## Secretome of Thermothielavioides terrestris grown on untreated and steam-pretreated spruce

The thermophilic ascomycete Thermothielavioides terrestris (formerly Thielavia terrestris) was grown for four days in liquid culture on spruce as its carbon source, and the culture supernatant was collected as the secretome. The spruce was either untreated, steam-exploded at 180 °C or 210 °C without catalyst, or steam-exploded at 210 °C with 0.1% sulphuric acid. Harsher pretreatment strips more hemicellulose from the wood, so the fungus meets a different mix of polysaccharides on each material. The secreted carbohydrate-active enzymes (cellulases, hemicellulases, debranching enzymes and oxidases) are what a biorefinery would use to break softwood down into sugars.

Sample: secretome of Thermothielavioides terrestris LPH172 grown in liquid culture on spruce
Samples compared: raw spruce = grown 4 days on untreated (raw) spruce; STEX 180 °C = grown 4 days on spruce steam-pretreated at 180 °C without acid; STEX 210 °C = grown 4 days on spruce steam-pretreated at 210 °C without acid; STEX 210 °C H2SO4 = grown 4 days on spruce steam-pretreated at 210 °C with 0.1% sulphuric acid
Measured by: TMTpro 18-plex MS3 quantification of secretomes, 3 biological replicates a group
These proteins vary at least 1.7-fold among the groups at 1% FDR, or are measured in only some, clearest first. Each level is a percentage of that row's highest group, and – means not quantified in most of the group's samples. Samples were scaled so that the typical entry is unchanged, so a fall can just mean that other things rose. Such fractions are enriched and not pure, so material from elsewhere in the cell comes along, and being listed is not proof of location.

| gene or accession | name | raw spruce | STEX 180 °C | STEX 210 °C | STEX 210 °C H2SO4 |
| --- | --- | --- | --- | --- | --- |
| THTET00000007631 | Alpha-L-arabinofuranosidase | 100 | 21 | 1 | – |
| THTET00000005844 | Alpha-L-arabinofuranosidase | 100 | 2 | <1 | <1 |
| THTET00000000335 | Trehalase | 100 | 16 | 2 | 4 |
| THTET00000008300 | DUF3237 domain-containing protein | 2 | 1 | 26 | 100 |
| THTET00000004516 | Integral membrane protein Pth11-like protein | 100 | 15 | <1 | – |
| THTET00000000708 | Galactose oxidase | 100 | 32 | 11 | 1 |
| THTET00000007242 | Xylanase | 100 | 87 | 3 | <1 |
| THTET00000006407 |  | 39 | 100 | 11 | 1 |
| THTET00000002368 | SGNH hydrolase | 100 | 50 | 7 | 3 |
| THTET00000007951 | Endo-beta-1,3(4)-glucanase | 100 | 12 | 3 | 4 |
| THTET00000005879 | Endo-beta-1,4-glucanase | 88 | 100 | 7 | 4 |
| THTET00000007950 | Aspartic peptidase A1 family | 100 | 12 | 5 | 3 |
| THTET00000008797 | Cutinase | 100 | 8 | 1 | 2 |
| THTET00000006237 | Xylan α-1,2-glucuronidase | 4 | 30 | 38 | 100 |
| THTET00000009483 | Xyloglucanase | 100 | 87 | 6 | 3 |
| THTET00000000910 | LysM domain protein | 76 | 51 | 100 | 3 |
| THTET00000008780 | Glucan 1,3-beta-glucosidase | 100 | 18 | 5 | 16 |
| THTET00000005636 | Carboxylic ester hydrolase | 100 | 76 | 7 | 4 |
| THTET00000005512 | Glucanase | 5 | 30 | 100 | 53 |
| THTET00000005812 | Flavin monoamine oxidase | 5 | 43 | 100 | 23 |
| THTET00000003238 | Endo-beta-1,4-glucanase | 100 | 82 | 6 | 6 |
| THTET00000004649 | Exo-beta-1,3-glucanase | 100 | 43 | 7 | 3 |
| THTET00000006668 | Uncharacterized protein | 100 | 17 | 3 | – |
| THTET00000000150 | Laccase | 100 | 20 | 6 | 21 |
| THTET00000009549 | Alpha-mannosidase | 100 | 26 | 6 | 26 |
| THTET00000004815 | Beta-xylanase | 7 | 17 | 45 | 100 |
| THTET00000000442 | Cell wall synthesis protein | 100 | 14 | 3 | 13 |
| THTET00000004774 | Serin endopeptidase | 100 | 20 | 7 | 23 |
| THTET00000004948 | Ser/thr protein phosphatase | – | 2 | 17 | 100 |
| THTET00000004342 | Beta-glucosidase | 11 | 8 | 30 | 100 |
| THTET00000009069 | Cellobiose dehydrogenase | 6 | 39 | 100 | 88 |
| THTET00000001787 | Transcriptional activator HAP2 | 3 | 47 | 100 | 66 |
| THTET00000006387 | Histone H1 | 2 | 18 | 100 | 88 |
| THTET00000001013 | DUF4360 domain-containing protein | 9 | 27 | 100 | 8 |
| THTET00000009148 | 5'-AMP-activated protein kinase subunit beta | 3 | 17 | 100 | 71 |
| THTET00000003899 | Peptide-N4-(N-acetyl-beta-glucosaminyl)asparagine amidase A | 100 | 49 | 10 | 8 |
| THTET00000004380 | Cellobiose dehydrogenase | 18 | 100 | 37 | 8 |
| THTET00000009063 | SH3 domain-containing protein | 8 | 10 | 51 | 100 |
| THTET00000008080 | Beta-galactosidase | 25 | 16 | 9 | 100 |
| THTET00000003076 | Alpha-L-arabinofuranosidase | 100 | 26 | 8 | 23 |
| THTET00000005553 | Endo-beta-1,4-glucanase | 63 | 100 | 14 | 10 |
| THTET00000009334 | Uncharacterized protein | 7 | 21 | 79 | 100 |
| THTET00000009081 | Carboxylic ester hydrolase | 9 | 25 | 63 | 100 |
| THTET00000008074 | Uncharacterized protein | 7 | 34 | 100 | 6 |
| THTET00000001741 | Beta-D-galactofuranosidase | 100 | 39 | 10 | 32 |
| THTET00000004629 | PPM-type phosphatase domain superfamily | 5 | 42 | 100 | 71 |
| THTET00000003073 | Alpha-L-arabinofuranosidase | 12 | 28 | 29 | 100 |
| THTET00000008205 | Exo-alpha-L-1,5-arabinanase | 100 | 45 | 15 | 12 |
| THTET00000006021 | Aldose 1-epimerase | 100 | 82 | 2 | 3 |
| THTET00000007386 | Extracellular membrane protein, CFEM domain | 100 | 30 | 10 | 23 |
| THTET00000009378 | Uncharacterized protein | 7 | 21 | 100 | 17 |
| THTET00000008250 | Secreted aspartic endopeptidase | 100 | 28 | 13 | 14 |
| THTET00000009589 | Alpha-galactosidase | 100 | 41 | 15 | 28 |
| THTET00000002313 | Beta-xylosidase | 62 | 100 | 14 | 12 |
| THTET00000000906 | Xylan 1,4-beta-xylosidase | 23 | – | 6 | 100 |
| THTET00000006210 | Beta-1,6-glucosidase | 98 | 100 | 41 | 12 |
| THTET00000007728 | Glycoside hydrolase 76 | 100 | 25 | 8 | 48 |
| THTET00000009000 | Endo-beta-1,4-glucanase | 79 | 100 | 87 | 9 |
| THTET00000006053 | Alpha-glucosidase | 100 | 23 | 7 | 71 |
| THTET00000008892 | Uncharacterized protein | 13 | 37 | 36 | 100 |
| THTET00000009706 | Beta-galactosidase | 20 | 100 | 19 | 12 |
| THTET00000001355 | RNA-binding domain superfamily | – | 6 | 100 | 60 |
| THTET00000009331 | Exo-beta-1,3-glucanase | 100 | 29 | 6 | 6 |
| THTET00000003795 | Eukaryotic translation initiation factor 3 subunit F | – | 9 | 68 | 100 |
| THTET00000005959 | Endo-beta-1,6-galactanase | 24 | 100 | 31 | 15 |
| THTET00000002060 | Alcohol oxidase | 17 | 29 | 43 | 100 |
| THTET00000002581 | Sprotulation-specific protein | 100 | 56 | 17 | 36 |
| THTET00000001872 | WSC domain-containing protein | 70 | 100 | 67 | 13 |
| THTET00000007671 | Exo-beta-1,3-glucanase | 66 | 100 | 42 | 17 |
| THTET00000002720 | Beta-glucosidase | 100 | 81 | 18 | 23 |
| THTET00000005531 | Catalase-peroxidase | 51 | 28 | 12 | 100 |
| THTET00000005797 | Glucanase | 15 | 65 | 100 | 50 |
| THTET00000002076 | Superoxide dismutase | – | 6 | 85 | 100 |
| THTET00000000148 | Uncharacterized protein | 39 | 54 | 100 | 8 |
| THTET00000006529 | Uncharacterized protein | 100 | 82 | 63 | 10 |
| THTET00000000323 | Meiotic expression up-regulated protein 6 | – | 5 | 69 | 100 |
| THTET00000001244 | Superoxide dismutase | 100 | 18 | 16 | 64 |
| THTET00000009509 | Glycosidase | 100 | 32 | 16 | 32 |
| THTET00000010213 | Glyceraldehyde-3-phosphate dehydrogenase | 12 | 29 | 100 | 77 |
| THTET00000006499 | Fungal cellulose binding domain | 21 | 100 | 97 | 20 |
| THTET00000009654 | Purple acid phosphatase | 100 | 74 | 15 | 98 |
| THTET00000002213 | Elongation factor 1-alpha | 8 | 18 | 100 | 73 |
| THTET00000007365 | Nonsense-mediated mRNA decay protein 3 | – | 16 | 100 | 100 |
| THTET00000005336 | Transcription initiation factor IIF, alpha subunit | – | 11 | 100 | 93 |
| THTET00000006144 | Apolipoprotein | 16 | 36 | 100 | 58 |
| THTET00000007947 | Pectinesterase | 100 | 84 | 30 | 14 |
| THTET00000001019 | Endo-beta-1,4-glucanase | 38 | 100 | 80 | 22 |
| THTET00000000755 | Uncharacterized protein | 100 | 89 | 36 | 15 |
| THTET00000001129 | Bromo adjacent homology (BAH) domain superfamily | 9 | 46 | 100 | 84 |
| THTET00000003756 | 1,3-beta-glucanosyltransferase | 100 | 33 | 14 | 24 |
| THTET00000003035 | 1,3-beta-glucanosyltransferase | 100 | 54 | 21 | 48 |
| THTET00000006031 | Xylogalacturonan hydrolase | 97 | 97 | 100 | 15 |
| THTET00000007017 | Mannosidase | 46 | 28 | 16 | 100 |
| THTET00000005102 | Exo-beta-1,3-glucanase | 83 | 100 | 48 | 20 |
| THTET00000001282 | Uncharacterized protein | 100 | 37 | 11 | – |
| THTET00000005723 | Beta-glucosidase | 28 | 100 | 23 | 93 |
| THTET00000006012 | SGNH hydrolase | 28 | 100 | 42 | 13 |
| THTET00000008478 | Histone H2B | 14 | 29 | 100 | 81 |
| THTET00000000245 | Phospatase | 18 | 26 | 36 | 100 |
| THTET00000005013 | Glucose-methanol-choline oxidoreductase | 23 | 65 | 100 | 100 |
| THTET00000006091 | Uncharacterized protein | 34 | 20 | 15 | 100 |
| THTET00000006264 | Xylogalacturonan hydrolase | 100 | 83 | 21 | 33 |
| THTET00000005394 | Eukaryotic translation initiation factor 5B | – | 15 | 100 | 61 |
| THTET00000004429 | Sister chromatid cohesion protein Pds5 | – | 15 | 100 | 90 |
| THTET00000002793 | Carboxypeptidase | 12 | 14 | 16 | 100 |
| THTET00000006545 | Uncharacterized protein | 100 | 23 | 20 | 38 |
| THTET00000005546 | Glucanase | 42 | 100 | 55 | 23 |
| THTET00000006551 | Uncharacterized protein | 23 | 19 | 37 | 100 |
| THTET00000000478 | Chromobox protein | – | 14 | 100 | 20 |
| THTET00000009341 | CBS domain-containing ion transporter | – | 13 | 100 | 48 |
| THTET00000006379 | Exo-beta-1,3-galactanase | 89 | 100 | 17 | 31 |
| THTET00000001519 | La domain containing protein | – | 11 | 100 | 80 |
| THTET00000009339 | Uncharacterized protein | – | 12 | 100 | 68 |
| THTET00000003282 | Ribonuclease | – | 15 | 100 | 78 |
| THTET00000000339 | Anchored cell wall protein 11-related | 100 | 60 | 37 | 19 |
| THTET00000001826 | Acyl-CoA dehydrogenase | – | 12 | 100 | 85 |
| THTET00000005533 | Exo-alpha-L-1,5-arabinanase | 100 | 48 | 18 | 35 |
| THTET00000006804 | Elongation factor 2 | 14 | 16 | 100 | 62 |
| THTET00000005104 | Uncharacterized protein | – | 19 | 100 | 52 |
| THTET00000008161 | Beta-xylanase | 35 | 100 | 77 | 18 |
| THTET00000009371 | 60S ribosomal protein L8 | – | 26 | 98 | 100 |
| THTET00000002335 | Rhamnogalacturonate lyase | 23 | 32 | 36 | 100 |
| THTET00000009640 | Endo-beta-1,4-mannanase | 46 | 100 | 50 | 24 |
| THTET00000010191 | Uncharacterized protein | – | 17 | 100 | 79 |
| THTET00000007128 | Uncharacterized protein | 21 | 84 | 97 | 100 |
| THTET00000005167 | Beta-galactosidase | 32 | 83 | 40 | 100 |
| THTET00000010059 | Galactose mutarotase-like | 55 | 58 | 28 | 100 |
| THTET00000008918 | Exo-alpha-1,6-mannosidase | 83 | 53 | 29 | 100 |
| THTET00000002526 | Peptidase G1 | 100 | 99 | 37 | 26 |
| THTET00000002016 | NFACT protein | 22 | 75 | 100 | 75 |
| THTET00000003092 | Allergen | 28 | 79 | 21 | 100 |
| THTET00000009005 | Alpha-L-arabinofuranosidase | 100 | 23 | – | – |
| THTET00000008253 | Pectinesterase | 100 | 67 | 31 | 41 |
| THTET00000001894 | Endo-beta-1,4-galactanase | 26 | 100 | 80 | 34 |
| THTET00000000559 | Mitochondrial ATP synthase g subunit | – | 21 | 100 | 91 |
| THTET00000002020 | Uncharacterized protein | – | 20 | 55 | 100 |
| THTET00000006655 | Glucanase | 35 | 100 | 60 | 25 |
| THTET00000004923 | Lysine--tRNA ligase | – | 15 | 100 | 94 |
| THTET00000007738 | Xylogalacturonan hydrolase | 46 | 100 | 35 | 11 |
| THTET00000006537 | Endo-beta-1,4-mannanase | 88 | 100 | 49 | 27 |
| THTET00000009242 | 60S ribosomal protein L13 | – | 18 | 100 | 58 |
| THTET00000009303 | Uncharacterized protein | – | 13 | 100 | 63 |
| THTET00000000731 | Chromatin modification-related protein | – | 19 | 100 | 54 |
| THTET00000008134 | Cupredoxin | 27 | 100 | 48 | 21 |
| THTET00000000326 | Beta-glucuronidase | 24 | 28 | 32 | 100 |
| THTET00000009709 | Beta-glucanase | 23 | 85 | 100 | 78 |
| THTET00000006305 | Carboxylic ester hydrolase | 77 | 100 | 73 | 31 |
| THTET00000009077 | Glucoamylase | 68 | 100 | 66 | 30 |
| THTET00000004350 |  | 38 | 100 | 67 | 35 |
| THTET00000004107 | Ankyrin repeat | – | 25 | 84 | 100 |
| THTET00000001931 | Tudor/PWWP/MBT superfamily protein | 34 | 26 | 87 | 100 |
| THTET00000005854 | Uncharacterized protein | 38 | 93 | 100 | 35 |
| THTET00000008227 | Ribonuclease T2-like | 100 | 94 | 30 | 15 |
| THTET00000008683 | Initiation factor 4G | 23 | 42 | 100 | 87 |
| THTET00000000853 | Transcriptional regulatory protein Sin3-like | – | 25 | 100 | 94 |
| THTET00000002312 | SGNH hydrolase | 34 | 100 | 54 | 24 |
| THTET00000002025 | Uncharacterized protein | 34 | 43 | 100 | 36 |
| THTET00000006197 | Beta-xylanase | 74 | 100 | 24 | 64 |
| THTET00000005829 | Beta-glucosidase | 39 | 100 | 33 | 76 |
| THTET00000008196 | Glucose-methanol-choline oxidoreductase | 29 | 58 | 84 | 100 |
| THTET00000003702 | Protein Ice2 | – | 25 | 100 | 61 |
| THTET00000003071 | Ribonuclease/ribotoxin | 100 | 56 | 43 | 40 |
| THTET00000001295 | Clathrin coat assembly protein AP180-like | 29 | 64 | 100 | 86 |
| THTET00000005469 | Glycoside hydrolase family 39 | 100 | 72 | 39 | 66 |
| THTET00000008222 | Xylan 1,4-beta-xylosidase | 38 | 82 | 100 | 55 |
| THTET00000003577 | Eukaryotic rRNA processing protein EBP2 | – | 19 | 100 | 49 |
| THTET00000005010 | Lysozyme | 100 | 63 | 25 | 36 |
| THTET00000008569 | Peptidyl-prolyl cis-trans isomerase | – | 26 | 100 | 59 |
| THTET00000007160 | Clavaminate synthase-like | – | 19 | 100 | 37 |
| THTET00000009088 | Fimbrin/Plastin | 22 | 21 | 100 | 65 |
| THTET00000006255 | Endo-alpha-1,4-polygalactosaminidase | 100 | 97 | 40 | 36 |
| THTET00000008479 | Histone H2A | – | 25 | 100 | 45 |
| THTET00000007602 | Xylogalacturonan hydrolase | 95 | 100 | 61 | 37 |
| THTET00000000224 | Endo-beta-1,4-glucanase | 58 | 100 | 64 | 36 |
| THTET00000002133 | Chitinase | 45 | 100 | 77 | 35 |
| THTET00000005193 | Lactonase | 43 | 100 | 69 | 97 |
| THTET00000007814 | Acetylesterase | 35 | 47 | 62 | 100 |
| THTET00000008151 | Glucose-methanol-choline oxidoreductase | 100 | 67 | 69 | 41 |
| THTET00000003085 | Phosphoesterase | 38 | 100 | 66 | 37 |
| THTET00000009047 | Cysteine proteinase | 35 | 36 | 37 | 100 |
| THTET00000000912 | Chitinase | – | – | 100 | 33 |
| THTET00000000882 | Secreted aspartic endopeptidase | 40 | 65 | 97 | 100 |
| THTET00000006117 | Endoglucanase | 100 | 46 | 56 | 39 |
| THTET00000000670 | Uncharacterized protein | 79 | 100 | 40 | 59 |
| THTET00000000529 | Uncharacterized protein | 40 | 99 | 77 | 100 |
| THTET00000005948 | Purple acid phosphatase | 49 | 49 | 46 | 100 |
| THTET00000007497 | Histone H2A | – | 37 | 95 | 100 |
| THTET00000004790 | Protoporphyrinogen oxidase | 100 | 85 | 61 | 49 |
| THTET00000009721 | Lysozyme | 45 | 55 | 84 | 100 |
| THTET00000007315 | Uncharacterized protein | 41 | 57 | 100 | 98 |
| THTET00000001081 | Beta-glucanase | 56 | 100 | 96 | 54 |
| THTET00000003027 | Binding oxidoreductase | 47 | 62 | 63 | 100 |
| THTET00000005454 | Signaling mucin MSB2 | 100 | 64 | 72 | 51 |

Many hemicellulose-acting and debranching enzymes peak in the secretome from untreated spruce, including two alpha-L-arabinofuranosidases, a xylanase, a xyloglucanase, a cutinase and an alpha-mannosidase. With acid-pretreated spruce, a xylan alpha-1,2-glucuronidase and a different arabinofuranosidase peak instead. Intracellular proteins such as a 60S ribosomal protein, a high-mobility-group protein and a kinetochore subunit are highest on the 210 °C materials, which probably reflects more cell lysis than true secretion.